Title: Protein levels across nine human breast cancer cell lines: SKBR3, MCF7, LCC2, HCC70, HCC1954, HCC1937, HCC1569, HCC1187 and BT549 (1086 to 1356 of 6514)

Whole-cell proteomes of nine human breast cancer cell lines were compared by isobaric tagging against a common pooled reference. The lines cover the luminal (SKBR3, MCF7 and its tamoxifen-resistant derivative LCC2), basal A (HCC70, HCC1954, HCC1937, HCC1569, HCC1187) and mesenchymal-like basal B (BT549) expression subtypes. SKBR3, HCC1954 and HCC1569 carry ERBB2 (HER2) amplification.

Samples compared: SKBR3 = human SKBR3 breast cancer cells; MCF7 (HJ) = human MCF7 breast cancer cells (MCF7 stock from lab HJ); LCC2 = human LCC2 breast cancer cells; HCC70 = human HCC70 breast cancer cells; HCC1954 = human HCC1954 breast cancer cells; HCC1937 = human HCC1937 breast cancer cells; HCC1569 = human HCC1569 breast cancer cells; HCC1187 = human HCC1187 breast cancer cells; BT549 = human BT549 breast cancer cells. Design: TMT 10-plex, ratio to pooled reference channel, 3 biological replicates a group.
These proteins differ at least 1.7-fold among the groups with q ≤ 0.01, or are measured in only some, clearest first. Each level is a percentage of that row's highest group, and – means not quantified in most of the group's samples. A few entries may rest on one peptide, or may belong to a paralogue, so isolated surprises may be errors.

symbol,accession,description,SKBR3,MCF7 (HJ),LCC2,HCC70,HCC1954,HCC1937,HCC1569,HCC1187,BT549
SLC12A6,Q9UHW9,Solute carrier family 12 member 6,21,33,33,100,52,58,26,26,26
MAP7D3,Q8IWC1,MAP7 domain-containing protein 3,30,40,38,39,47,100,52,42,85
TGFBI,Q15582,Transforming growth factor-beta-induced protein ig-h3,26,26,25,69,71,59,35,67,100
FAM107B,Q9H098,Protein FAM107B,19,34,29,100,62,51,27,81,26
DENND1B,Q6P3S1,DENN domain-containing protein 1B,47,32,48,100,48,36,41,30,27
S100A16,Q96FQ6,Protein S100-A16,100,20,50,57,59,40,20,24,19
ANXA9,O76027,Annexin A9,75,98,65,100,35,44,32,29,25
HYOU1,Q9Y4L1,Hypoxia up-regulated protein 1,52,37,31,42,30,42,100,51,57
ATL1,Q8WXF7,Atlastin-1,21,19,18,92,25,31,28,100,59
ZNF516,Q92618,Zinc finger protein 516,19,75,49,27,23,27,100,22,26
IKBKB,O14920,Inhibitor of nuclear factor kappa-B kinase subunit beta,33,41,37,28,67,36,40,50,100
UCHL3,P15374,Ubiquitin carboxyl-terminal hydrolase isozyme L3,57,39,36,56,48,100,39,28,43
FEM1C,Q96JP0,Protein fem-1 homolog C,31,25,44,25,100,32,37,27,33
AXL,P30530,Tyrosine-protein kinase receptor UFO,13,12,12,16,15,57,16,18,100
TFCP2,Q12800,Alpha-globin transcription factor CP2,90,24,28,51,23,68,87,100,67
TMT1B,Q6UX53,Thiol S-methyltransferase TMT1B,20,28,26,21,23,28,100,31,26
FBLIM1,Q8WUP2,Filamin-binding LIM protein 1,29,28,26,86,35,100,52,82,58
LRP10,Q7Z4F1,Low-density lipoprotein receptor-related protein 10,23,24,30,26,26,22,22,19,100
ICOSLG,O75144,ICOS ligand,38,28,35,20,17,27,38,100,22
CAMK1,Q14012,Calcium/calmodulin-dependent protein kinase type 1,11,45,20,20,15,14,38,27,100
MFSD2A,Q8NA29,Sodium-dependent lysophosphatidylcholine symporter 1,65,16,20,53,32,24,19,29,100
ARFGEF3,Q5TH69,Brefeldin A-inhibited guanine nucleotide-exchange protein 3,100,89,88,55,59,33,31,32,34
LAMP2,P13473,Lysosome-associated membrane glycoprotein 2,29,45,45,52,42,29,42,49,100
PDIA5,Q14554,Protein disulfide-isomerase A5,32,36,37,48,32,32,100,41,76
LAMP1,P11279,Lysosome-associated membrane glycoprotein 1,42,28,32,39,30,52,43,47,100
CRYBG1,Q9Y4K1,Beta/gamma crystallin domain-containing protein 1,77,49,41,78,100,90,54,30,33
ESRP1,Q6NXG1,Epithelial splicing regulatory protein 1,35,63,68,76,100,84,66,78,31
CPT1A,P50416,"Carnitine O-palmitoyltransferase 1, liver isoform",100,81,77,47,44,51,51,30,51
ACSL1,P33121,Long-chain-fatty-acid--CoA ligase 1,77,33,30,100,53,63,96,36,45
ECH1,Q13011,"Delta(3,5)-Delta(2,4)-dienoyl-CoA isomerase, mitochondrial",69,63,48,85,46,42,100,33,29
KLC3,Q6P597,Kinesin light chain 3,72,47,28,53,100,74,36,62,26
PLXNB2,O15031,Plexin-B2,100,42,43,98,51,62,68,31,59
BNIP3,Q12983,BCL2/adenovirus E1B 19 kDa protein-interacting protein 3,27,25,59,16,23,19,30,15,100
RCN3,Q96D15,Reticulocalbin-3,20,26,20,32,31,34,82,40,100
ANXA2,P07355,Annexin A2,37,40,32,100,92,89,58,69,63
SEMA4C,Q9C0C4,Semaphorin-4C,22,100,44,33,30,22,63,38,34
NOCT,Q9UK39,Nocturnin,33,31,37,27,43,64,46,40,100
STOM,P27105,Stomatin,70,38,36,66,57,31,55,31,100
ZNF462,Q96JM2,Zinc finger protein 462,29,30,39,45,31,60,100,86,64
ENO2,ENSG00000269528,"enolase 2 (gamma, neuronal)",24,75,100,54,34,43,26,43,100
KANK1,Q14678,KN motif and ankyrin repeat domain-containing protein 1,47,29,37,50,53,44,100,55,73
IRF9,Q00978,Interferon regulatory factor 9,24,32,80,100,44,75,41,76,54
PLXND1,Q9Y4D7,Plexin-D1,38,100,43,78,26,39,68,65,33
FBLN1,P23142,Fibulin-1,44,24,22,54,38,43,79,100,35
HAPLN3,Q96S86,Hyaluronan and proteoglycan link protein 3,23,29,20,29,28,31,86,100,38
EPHB6,ENSG00000106123,EPH receptor B6,33,16,16,35,20,25,17,100,21
PRSS23,O95084,Serine protease 23,22,83,48,39,100,39,34,23,81
POGLUT2,Q6UW63,Protein O-glucosyltransferase 2,24,27,25,24,27,33,33,41,100
NLRP2,ENSG00000262329,"NLR family, pyrin domain containing 2",51,28,28,80,100,33,28,71,25
ICAM5,Q9UMF0,Intercellular adhesion molecule 5,16,20,17,32,20,25,100,23,68
GRB10,Q13322,Growth factor receptor-bound protein 10,35,25,21,53,36,27,35,100,36
BICC1,Q9H694,Protein bicaudal C homolog 1,17,17,16,19,31,20,29,76,100
PIK3C2B,O00750,Phosphatidylinositol 4-phosphate 3-kinase C2 domain-containing subunit beta,100,52,49,45,50,39,44,65,29
EPDR1,Q9UM22,Mammalian ependymin-related protein 1,23,16,41,19,29,64,100,92,23
INPP4B,O15327,Inositol polyphosphate 4-phosphatase type II,34,100,87,51,67,76,38,30,31
GAB2,Q9UQC2,GRB2-associated-binding protein 2,16,23,19,14,25,47,14,100,14
SLC25A13,Q9UJS0,"Electrogenic aspartate/glutamate antiporter SLC25A13, mitochondrial",100,44,58,45,49,30,35,49,47
FOXA1,P55317,Hepatocyte nuclear factor 3-alpha,77,65,100,45,56,26,17,11,18
STC1,P52823,Stanniocalcin-1,11,14,12,13,12,13,13,12,100
SIVA1,O15304,Apoptosis regulatory protein Siva,62,74,97,40,24,50,71,100,55
CDCA2,Q69YH5,Cell division cycle-associated protein 2,30,35,41,28,43,48,47,50,100
THY1,P04216,Thy-1 membrane glycoprotein,19,14,17,15,16,17,20,17,100
GLRX,P35754,Glutaredoxin-1,55,21,22,40,44,28,100,28,30
PPDPF,Q9H3Y8,Pancreatic progenitor cell differentiation and proliferation factor,13,100,96,46,34,32,18,39,33
OTULINL,Q9NUU6,Inactive ubiquitin thioesterase OTULINL,15,46,14,100,15,23,29,31,20
TPD52L1,Q16890,Tumor protein D53,44,100,76,68,42,52,27,63,26
TAF4B,Q92750,Transcription initiation factor TFIID subunit 4B,20,25,32,21,28,32,100,44,40
TNFAIP8,O95379,Tumor necrosis factor alpha-induced protein 8,19,20,20,34,28,30,40,55,100
ALDH4A1,P30038,"Delta-1-pyrroline-5-carboxylate dehydrogenase, mitochondrial",100,53,42,52,33,38,32,36,27
CCDC88C,Q9P219,Protein Daple,50,41,62,43,42,37,29,100,36
SMAD2,Q15796,Mothers against decapentaplegic homolog 2,51,39,54,51,50,24,49,100,44
TNS4,Q8IZW8,Tensin-4,83,20,25,27,100,45,26,23,21
GALM,Q96C23,Galactose mutarotase,100,29,34,19,20,20,31,19,27
PCCA,P05165,"Propionyl-CoA carboxylase alpha chain, mitochondrial",100,47,53,30,43,50,53,57,46
MYH10,P35580,Myosin-10,33,58,45,32,64,64,66,100,95
BAIAP2L2,Q6UXY1,BAR/IMD domain-containing adapter protein 2-like 2,45,8,10,21,10,28,83,19,100
NPR3,P17342,Atrial natriuretic peptide receptor 3,16,7,10,30,9,11,32,100,21
ERBB3,P21860,Receptor tyrosine-protein kinase erbB-3,66,100,62,50,38,40,90,40,25
ERMP1,Q7Z2K6,Endoplasmic reticulum metallopeptidase 1,47,43,27,100,62,40,30,42,27
PCCB,P05166,"Propionyl-CoA carboxylase beta chain, mitochondrial",100,49,52,28,38,50,54,56,45
HOOK3,Q86VS8,Protein Hook homolog 3,51,37,31,31,86,69,79,69,100
DIPK2A,Q8NDZ4,Divergent protein kinase domain 2A,31,45,39,48,33,35,100,72,38
LPCAT2,Q7L5N7,Lysophosphatidylcholine acyltransferase 2,44,28,30,96,100,92,51,31,46
MPZL1,O95297,Myelin protein zero-like protein 1,49,28,44,59,69,89,81,85,100
IRF6,O14896,Interferon regulatory factor 6,49,25,32,45,79,70,100,26,22
MFSD14B,Q5SR56,Hippocampus abundant transcript-like protein 1,20,30,31,31,40,36,22,33,100
ELMO2,Q96JJ3,Engulfment and cell motility protein 2,43,32,33,28,50,38,100,39,75
ENGASE,Q8NFI3,Cytosolic endo-beta-N-acetylglucosaminidase,100,31,35,27,29,34,36,27,23
SRR,Q9GZT4,Serine racemase,27,100,55,68,43,43,35,72,96
SLC67A1,Q96BI1,Solute carrier family 67 member A1,100,56,41,62,36,39,38,30,26
NMT2,O60551,Glycylpeptide N-tetradecanoyltransferase 2,26,45,35,46,33,34,58,56,100
DHRS4,Q9BTZ2,Dehydrogenase/reductase SDR family member 4,68,100,82,71,46,58,43,29,34
NFAT5,O94916,Nuclear factor of activated T-cells 5,30,45,43,100,81,95,69,85,79
PPM1D,O15297,Protein phosphatase 1D,26,100,87,34,34,26,28,27,25
CYP27A1,Q02318,"Sterol 26-hydroxylase, mitochondrial",22,22,23,32,22,61,100,68,33
CTSC,P53634,Dipeptidyl peptidase 1,75,33,61,100,100,57,67,27,32
SRCIN1,ENSG00000262199,SRC kinase signaling inhibitor 1,54,40,60,60,100,59,74,38,29
TRIM33,Q9UPN9,E3 ubiquitin-protein ligase TRIM33,48,100,95,54,44,49,36,33,38
ARHGAP44,Q17R89,Rho GTPase-activating protein 44,100,72,24,31,25,28,27,56,50
ATG4B,Q9Y4P1,Cysteine protease ATG4B,62,89,100,64,63,43,80,23,68
PLEC,Q15149,Plectin,41,34,29,47,37,100,37,29,37
ALDH3B1,P43353,Aldehyde dehydrogenase family 3 member B1,35,36,21,33,38,100,41,30,28
ATP2B4,P23634,Plasma membrane calcium-transporting ATPase 4,34,36,30,69,61,68,85,52,100
ITPR3,Q14573,"Inositol 1,4,5-trisphosphate-gated calcium channel ITPR3",60,67,76,95,100,94,55,62,32
UNC13D,Q70J99,Protein unc-13 homolog D,100,24,28,23,36,25,20,23,23
CAMK2D,Q13557,Calcium/calmodulin-dependent protein kinase type II subunit delta,31,29,40,59,34,35,91,34,100
NAALADL2,Q58DX5,Inactive N-acetylated-alpha-linked acidic dipeptidase-like protein 2,24,43,43,100,22,24,22,29,21
KANK4,Q5T7N3,KN motif and ankyrin repeat domain-containing protein 4,11,16,12,24,16,26,100,27,26
WNT5A,P41221,Protein Wnt-5a,41,21,21,71,33,54,32,23,100
RMND1,Q9NWS8,Required for meiotic nuclear division protein 1 homolog,41,100,90,34,39,25,27,27,52
EIF2D,P41214,Eukaryotic translation initiation factor 2D,100,93,88,76,90,85,75,50,32
PALM,O75781,Paralemmin-1,28,61,44,25,22,37,48,26,100
ISG15,P05161,Ubiquitin-like protein ISG15,26,44,73,82,34,48,27,75,100
PCMTD2,Q9NV79,Protein-L-isoaspartate O-methyltransferase domain-containing protein 2,36,100,59,31,29,26,34,33,22
FABP3,P05413,"Fatty acid-binding protein, heart",23,19,18,28,22,41,71,100,41
CRELD1,Q96HD1,Protein disulfide isomerase CRELD1,28,37,30,47,27,31,100,50,50
RAC2,P15153,Ras-related C3 botulinum toxin substrate 2,42,20,21,100,78,48,92,25,22
TMCO1,Q9UM00,Calcium load-activated calcium channel,81,56,65,100,63,84,28,61,79
CD9,P21926,CD9 antigen,45,74,39,100,51,61,32,45,45
GATA6,Q92908,Transcription factor GATA-6,43,26,17,24,38,58,53,20,100
CAPN2,P17655,Calpain-2 catalytic subunit,88,34,33,100,93,75,49,45,80
ST3GAL4,Q11206,"CMP-N-acetylneuraminate-beta-galactosamide-alpha-2,3-sialyltransferase 4",100,27,28,54,40,59,45,57,44
GCLC,P48506,Glutamate--cysteine ligase catalytic subunit,48,47,52,65,100,48,42,37,31
PTDSS1,P48651,Phosphatidylserine synthase 1,28,40,41,53,79,76,100,58,85
ITGB8,P26012,Integrin beta-8,15,18,13,40,35,29,100,19,28
TTC22,Q5TAA0,Tetratricopeptide repeat protein 22,12,15,12,100,11,31,16,18,12
SOX15,O60248,Transcription factor SOX-15,19,19,16,73,19,100,21,23,39
SLC52A3,Q9NQ40,"Solute carrier family 52, riboflavin transporter, member 3",11,7,10,100,9,33,13,10,7
PGM2L1,Q6PCE3,"Glucose 1,6-bisphosphate synthase",25,39,26,100,90,28,30,64,38
CPNE2,Q96FN4,Copine-2,28,34,34,100,61,52,42,85,60
GMDS,O60547,"GDP-mannose 4,6 dehydratase",36,49,30,57,53,35,69,100,35
LMCD1,Q9NZU5,LIM and cysteine-rich domains protein 1,67,27,53,47,51,46,100,26,30
SOX4,Q06945,Transcription factor SOX-4,23,100,72,39,89,25,49,63,40
B2M,P61769,Beta-2-microglobulin,26,21,24,100,40,78,50,80,66
EPHX2,P34913,Bifunctional epoxide hydrolase 2,100,35,43,37,24,85,85,38,28
RAD54B,Q9Y620,DNA repair and recombination protein RAD54B,30,62,78,74,100,63,91,55,72
FYCO1,Q9BQS8,FYVE and coiled-coil domain-containing protein 1,100,51,51,61,57,57,30,39,59
TMEM164,Q5U3C3,Transmembrane protein 164,48,100,56,62,25,27,33,59,49
NT5C3B,Q969T7,7-methylguanosine phosphate-specific 5'-nucleotidase,100,27,34,27,25,29,28,37,25
NAMPT,P43490,Nicotinamide phosphoribosyltransferase,46,31,30,45,65,37,37,37,100
LRRC8D,Q7L1W4,Volume-regulated anion channel subunit LRRC8D,49,30,41,100,42,76,43,47,54
RIN1,Q13671,Ras and Rab interactor 1,25,36,20,42,43,96,100,26,63
SLC6A9,P48067,Sodium- and chloride-dependent glycine transporter 1,42,26,29,100,36,41,61,53,62
NRBP2,Q9NSY0,Nuclear receptor-binding protein 2,50,33,24,39,26,55,100,41,54
ADGRF5,Q8IZF2,Adhesion G protein-coupled receptor F5,16,14,13,16,15,17,17,100,20
TRIO,O75962,Triple functional domain protein,32,55,44,91,93,83,50,73,100
GSTZ1,O43708,Maleylacetoacetate isomerase,59,100,70,55,36,33,35,31,26
RALGAPA2,Q2PPJ7,Ral GTPase-activating protein subunit alpha-2,53,70,47,100,37,47,60,51,32
CD58,P19256,Lymphocyte function-associated antigen 3,35,62,51,100,55,70,23,48,43
LMAN2L,Q9H0V9,VIP36-like protein,31,32,28,37,40,56,100,32,38
SHCBP1,Q8NEM2,SHC SH2 domain-binding protein 1,45,30,46,62,100,83,49,38,79
MOCOS,Q96EN8,Molybdenum cofactor sulfurase,24,42,37,100,52,40,28,52,22
ADD3,Q9UEY8,Gamma-adducin,42,55,63,100,42,49,91,47,28
INSR,P06213,Insulin receptor,29,43,34,27,43,46,62,100,48
CPNE7,Q9UBL6,Copine-7,13,40,41,13,17,30,52,67,100
PDCD4,Q53EL6,Programmed cell death protein 4,40,35,97,64,32,30,78,100,35
FAM13A,O94988,Protein FAM13A,79,26,29,100,53,52,49,85,34
WASL,O00401,Actin nucleation-promoting factor WASL,100,50,35,46,45,36,51,51,32
PRICKLE2,Q7Z3G6,Prickle-like protein 2,36,41,24,43,34,32,33,35,100
ATP8A1,Q9Y2Q0,Phospholipid-transporting ATPase IA,100,33,32,31,23,23,22,27,21
FADS1,O60427,Acyl-CoA (8-3)-desaturase,19,35,34,39,24,39,96,29,100
RIDA,P52758,2-iminobutanoate/2-iminopropanoate deaminase,30,67,64,39,53,66,100,46,43
CLDN1,O95832,Claudin-1,14,15,20,64,84,77,23,33,100
ISG20,Q96AZ6,Interferon-stimulated gene 20 kDa protein,100,49,32,37,26,35,28,24,43
SLC2A13,Q96QE2,Proton myo-inositol cotransporter,100,53,38,28,23,28,100,58,38
LRRN1,Q6UXK5,Leucine-rich repeat neuronal protein 1,16,19,71,15,22,19,21,35,100
HSD17B4,P51659,Peroxisomal multifunctional enzyme type 2,46,90,69,100,35,71,31,82,80
TP53,P04637,Cellular tumor antigen p53,40,24,23,100,48,33,25,80,64
TIMM21,Q9BVV7,Mitochondrial import inner membrane translocase subunit Tim21,99,40,52,41,48,32,100,46,73
ITPA,Q9BY32,Inosine triphosphate pyrophosphatase,73,37,33,47,74,48,100,67,42
EVA1A,Q9H8M9,Protein eva-1 homolog A,24,17,20,49,28,45,30,32,100
TBC1D8B,Q0IIM8,TBC1 domain family member 8B,97,25,59,100,38,34,45,43,64
THSD4,Q6ZMP0,Thrombospondin type-1 domain-containing protein 4,27,36,100,27,35,27,29,24,40
ANTKMT,Q9BQD7,Adenine nucleotide translocase lysine N-methyltransferase,100,62,69,43,69,65,47,26,34
REXO2,Q9Y3B8,"Oligoribonuclease, mitochondrial",52,30,31,65,54,69,100,65,65
CADPS2,Q86UW7,Calcium-dependent secretion activator 2,100,57,39,70,25,27,21,40,23
ST13,P50502,Hsc70-interacting protein,37,32,34,39,36,46,100,38,33
CYP2S1,Q96SQ9,Cytochrome P450 2S1,18,21,23,20,100,47,23,22,19
DHX40,Q8IX18,Probable ATP-dependent RNA helicase DHX40,31,100,83,37,52,34,32,41,35
MUC20,Q8N307,Mucin-20,13,21,14,35,100,79,21,19,22
MSI2,Q96DH6,RNA-binding protein Musashi homolog 2,49,100,94,41,75,55,70,30,36
LPCAT4,Q643R3,Lysophospholipid acyltransferase LPCAT4,30,38,38,100,49,41,51,34,42
MYO1B,O43795,Unconventional myosin-Ib,32,64,42,64,100,76,42,49,52
HSD11B1,P28845,11-beta-hydroxysteroid dehydrogenase 1,16,16,15,16,22,20,100,17,26
ETHE1,O95571,"Persulfide dioxygenase ETHE1, mitochondrial",100,38,38,61,75,67,42,43,33
HOXC10,Q9NYD6,Homeobox protein Hox-C10,36,25,93,61,60,43,100,29,54
RNF130,Q86XS8,E3 ubiquitin-protein ligase RNF130,23,35,32,25,30,26,37,29,100
MAOA,P21397,Amine oxidase [flavin-containing] A,16,34,17,17,100,21,24,18,17
ST3GAL1,Q11201,"CMP-N-acetylneuraminate-beta-galactosamide-alpha-2,3-sialyltransferase 1",54,32,28,33,65,100,58,48,37
ATAD2,Q6PL18,ATPase family AAA domain-containing protein 2,100,62,72,59,53,40,36,33,36
PLEKHA2,Q9HB19,Pleckstrin homology domain-containing family A member 2,29,33,34,30,23,42,33,45,100
CARNMT1,Q8N4J0,Carnosine N-methyltransferase,100,39,45,44,64,59,41,24,38
IFT27,Q9BW83,Intraflagellar transport protein 27 homolog,53,74,100,87,65,79,99,32,32
POGZ,Q7Z3K3,Pogo transposable element with ZNF domain,44,66,58,44,45,32,54,100,51
BCL11A,Q9H165,BCL11 transcription factor A,22,17,16,22,18,28,52,100,24
GINM1,Q9NU53,Glycoprotein integral membrane protein 1,22,33,32,24,34,30,23,22,100
ANTXR1,Q9H6X2,Anthrax toxin receptor 1,22,29,38,52,36,41,32,37,100
CBX1,P83916,Chromobox protein homolog 1,29,100,67,42,50,38,48,54,39
CCPG1,Q9ULG6,Cell cycle progression protein 1,35,28,34,36,38,43,47,39,100
PSMB10,P40306,Proteasome subunit beta type-10,19,20,24,100,65,66,37,54,32
OSTM1,Q86WC4,Osteopetrosis-associated transmembrane protein 1,28,40,40,29,30,39,42,28,100
PLCH1,Q4KWH8,"1-phosphatidylinositol 4,5-bisphosphate phosphodiesterase eta-1",94,58,100,34,42,27,28,52,27
VPS26C,O14972,Vacuolar protein sorting-associated protein 26C,29,90,23,58,48,65,28,81,100
STRA6,Q9BX79,Receptor for retinol uptake STRA6,21,19,19,100,35,43,18,51,21
PLBD1,Q6P4A8,Phospholipase B-like 1,24,33,39,91,21,100,52,47,60
EEPD1,Q7L9B9,Endonuclease/exonuclease/phosphatase family domain-containing protein 1,31,30,25,100,36,40,44,46,67
FBXL2,Q9UKC9,F-box/LRR-repeat protein 2,41,20,28,24,61,56,100,38,92
WNT11,O96014,Protein Wnt-11,5,7,7,14,9,9,100,8,11
PTK7,Q13308,Inactive tyrosine-protein kinase 7,34,39,76,98,67,80,100,82,76
KCNK5,O95279,Potassium channel subfamily K member 5,27,18,48,35,30,38,100,37,18
SLC25A35,Q3KQZ1,Solute carrier family 25 member 35,67,29,25,100,24,71,31,22,51
PHF24,Q9UPV7,PHD finger protein 24,19,19,17,22,20,22,100,31,29
FSD1,Q9BTV5,Fibronectin type III and SPRY domain-containing protein 1,30,55,70,27,32,27,77,26,100
ARRDC1,Q8N5I2,Arrestin domain-containing protein 1,100,80,65,42,55,45,26,40,34
FAH,P16930,Fumarylacetoacetase,100,41,71,51,55,47,58,31,27
FNDC3B,Q53EP0,Fibronectin type III domain-containing protein 3B,49,29,35,76,71,88,88,36,100
MID1,O15344,E3 ubiquitin-protein ligase Midline-1,75,30,30,62,97,49,76,45,100
DAB2IP,Q5VWQ8,Disabled homolog 2-interacting protein,68,35,31,61,59,51,38,100,38
SAYSD1,Q9NPB0,SAYSvFN domain-containing protein 1,20,22,38,28,39,41,100,82,33
ST3GAL6,Q9Y274,"Type 2 lactosamine alpha-2,3-sialyltransferase",69,12,17,61,17,17,100,23,23
DOCK9,Q9BZ29,Dedicator of cytokinesis protein 9,90,34,39,52,68,100,48,44,45
TMT1A,Q9H8H3,Thiol S-methyltransferase TMT1A,95,37,90,100,29,79,43,94,32
PLXNA3,P51805,Plexin-A3,53,61,54,46,40,32,56,100,45
SORD,Q00796,Sorbitol dehydrogenase,55,49,78,33,49,48,100,50,39
GNE,Q9Y223,Bifunctional UDP-N-acetylglucosamine 2-epimerase/N-acetylmannosamine kinase,28,33,27,100,71,53,44,31,76
ARMCX3,Q9UH62,Armadillo repeat-containing X-linked protein 3,24,100,83,72,78,72,78,95,85
C19orf12,Q9NSK7,Protein C19orf12,27,28,24,31,27,23,100,34,33
ACADS,P16219,"Short-chain specific acyl-CoA dehydrogenase, mitochondrial",26,85,42,77,28,100,83,30,33
RNF114,Q9Y508,E3 ubiquitin-protein ligase RNF114,100,59,44,43,49,50,64,43,32
GSDMA,Q96QA5,Gasdermin-A,12,14,13,13,100,24,17,15,14
B4GALT1,P15291,"Beta-1,4-galactosyltransferase 1",76,34,40,75,57,54,41,72,100
BAP1,Q92560,Ubiquitin carboxyl-terminal hydrolase BAP1,50,65,58,62,70,71,100,28,69
GULP1,Q9UBP9,PTB domain-containing engulfment adapter protein 1,48,45,23,38,100,36,36,55,57
RAB6B,Q9NRW1,Ras-related protein Rab-6B,76,49,39,22,35,37,100,55,44
ROBO1,Q9Y6N7,Roundabout homolog 1,50,100,50,54,36,25,81,41,97
ZBTB10,Q96DT7,Zinc finger and BTB domain-containing protein 10,100,39,44,30,48,30,68,54,51
FTL,P02792,Ferritin light chain,25,37,41,37,34,62,31,36,100
PML,P29590,Protein PML,33,38,38,65,53,55,76,100,64
PSCA,O43653,Prostate stem cell antigen,37,10,11,100,11,36,24,28,19
NQO1,P15559,NAD(P)H dehydrogenase [quinone] 1,48,55,76,80,67,100,73,33,88
HLA-F,P30511,"HLA class I histocompatibility antigen, alpha chain F",22,28,27,96,30,78,81,100,36
MYO1E,Q12965,Unconventional myosin-Ie,44,38,32,63,99,100,63,50,68
TACC1,O75410,Transforming acidic coiled-coil-containing protein 1,60,35,40,32,47,42,42,31,100
RB1,P06400,Retinoblastoma-associated protein,98,100,84,49,100,37,58,46,34
CRYBG2,Q8N1P7,Beta/gamma crystallin domain-containing protein 2,33,25,25,100,36,63,28,27,26
PCBP4,P57723,Poly(rC)-binding protein 4,31,23,29,27,31,43,81,100,44
PDLIM3,Q53GG5,PDZ and LIM domain protein 3,22,21,36,100,22,32,82,25,41
SDC3,O75056,Syndecan-3,18,30,20,100,22,32,76,33,32
PPP1R13B,Q96KQ4,Apoptosis-stimulating of p53 protein 1,52,100,77,65,50,74,49,66,26
TLK2,Q86UE8,Serine/threonine-protein kinase tousled-like 2,31,100,66,40,50,40,43,50,41
EHF,Q9NZC4,ETS homologous factor,32,21,86,84,56,68,20,100,25
CHCHD4,Q8N4Q1,Mitochondrial intermembrane space import and assembly protein 40,100,43,78,31,52,49,33,36,80
ACOT11,Q8WXI4,Acyl-coenzyme A thioesterase 11,27,25,21,100,27,56,24,22,22
FERMT2,Q96AC1,Fermitin family homolog 2,43,47,39,62,42,68,31,61,100
DOP1B,Q9Y3R5,Protein DOP1B,100,60,89,51,61,37,33,67,68
MDH2,ENSG00000262847,"malate dehydrogenase 2, NAD (mitochondrial)",100,45,45,48,43,32,56,50,42
TMEM230,Q96A57,Transmembrane protein 230,34,28,27,37,34,40,100,49,41
MVD,P53602,Diphosphomevalonate decarboxylase,29,57,42,100,44,65,43,50,37
AGAP2,Q99490,"Arf-GAP with GTPase, ANK repeat and PH domain-containing protein 2",27,25,100,16,22,18,18,19,14
CDC6,Q99741,Cell division control protein 6 homolog,83,24,43,26,100,72,46,29,40
PHKB,Q93100,Phosphorylase b kinase regulatory subunit beta,100,39,45,68,68,54,36,45,34
PLCL2,Q9UPR0,Inactive phospholipase C-like protein 2,61,20,20,18,23,100,53,34,53
NBR1,Q14596,Next to BRCA1 gene 1 protein,30,36,41,28,36,42,37,41,100
CELSR2,Q9HCU4,Cadherin EGF LAG seven-pass G-type receptor 2,40,100,44,61,39,36,32,31,31
TBC1D2,Q9BYX2,TBC1 domain family member 2A,54,49,31,43,60,92,31,32,100
EPSTI1,Q96J88,Epithelial-stromal interaction protein 1,12,11,11,16,13,31,15,100,42
BDH1,Q02338,"D-beta-hydroxybutyrate dehydrogenase, mitochondrial",26,62,100,47,33,99,33,30,35
PHF11,Q9UIL8,PHD finger protein 11,15,31,19,29,26,22,19,100,24
COBLL1,Q53SF7,Cordon-bleu protein-like 1,62,65,44,98,62,100,66,34,81
SENP8,Q96LD8,Sentrin-specific protease 8,47,100,76,50,45,41,77,20,35
CDC42BPG,Q6DT37,Serine/threonine-protein kinase MRCK gamma,77,63,46,61,77,54,53,100,30